**Fecal lipids of germ-free, ASF-colonized and SPF C57BL/6 mice (C8 reversed-phase, positive mode)**

This lipid-focused LC-MS method was used to profile stool from young adult C57BL/6 mice of both sexes. The mice were germ-free, colonized with the Altered Schaedler Flora (a defined eight-strain bacterial community), or specific-pathogen-free with a full conventional microbiota. Differences between the groups point to lipids that gut bacteria produce, modify or break down.

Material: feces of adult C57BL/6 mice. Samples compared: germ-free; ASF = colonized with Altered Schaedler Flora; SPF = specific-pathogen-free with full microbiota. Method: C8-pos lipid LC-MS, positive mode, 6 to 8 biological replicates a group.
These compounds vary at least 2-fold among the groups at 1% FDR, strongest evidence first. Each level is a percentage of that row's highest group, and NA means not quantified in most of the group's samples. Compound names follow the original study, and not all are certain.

compound,germ-free,ASF,SPF
PE 34:3,2,100,4
PE 34:2,7,100,8
PE 32:0,14,100,69
PE 34:1,40,100,19
PE 38:4,100,26,10
PC P-34:0 or PC O-34:1,13,11,100
DG 30:2,8,100,37
PE P-32:0,12,100,17
DG 31:0,17,31,100
PE 36:2,100,62,20
TG 42:0,100,61,23
TG 44:1,100,67,19
TG 44:2,100,73,12
LPC P-16:0,100,38,19
MG 16:1,100,22,12
PE 32:1,24,100,35
LPE P-18:0,100,58,14
TG 42:1,100,67,23
TG 51:1,100,44,13
PC O-36:0,100,68,19
PE P-35:1,39,100,16
SM 36:0;O2,100,26,15
LPC 18:0,100,61,25
HexCer 44:3;O2,100,26,16
LPC 14:0,100,62,18
LPE 18:0,100,44,23
PC P-34:2 or PC O-34:3,100,48,19
TG 52:1,100,52,19
Sitosterol,100,56,26
PC 34:0,100,59,28
LPC 16:0,100,75,24
PE P-38:2,100,99,20
PC 29:0,47,100,25
HexCer 34:1;O2,100,22,72
PI 34:2,100,85,15
Cer 42:2;O2,27,23,100
TG 54:1,100,50,25
TG 38:2,100,34,19
PE P-38:1,100,82,25
PC P-31:0,17,33,100
PE P-34:2,55,100,33
Oleoyl ethanolamide,20,100,50
Cholestenone,40,31,100
PC 38:4,100,40,22
PE P-40:4 or PE O-40:5,100,53,25
LPC 18:2,100,100,23
LPC 16:1,100,90,29
TG 53:1,100,57,23
PE P-32:1,52,100,27
DG 33:1,32,37,100
Cer 40:1;O2,29,28,100
LPC P-18:1,100,41,26
TG 50:3,100,71,27

Triacylglycerols, lysophosphatidylcholines and the plant sterol sitosterol are highest in germ-free feces, in line with dietary and host lipids that gut microbes would otherwise degrade. Several phosphatidylethanolamines, such as PE 34:3 and PE 34:2, peak in ASF feces, and cholestenone, an intermediate in bacterial cholesterol reduction, is highest in SPF feces.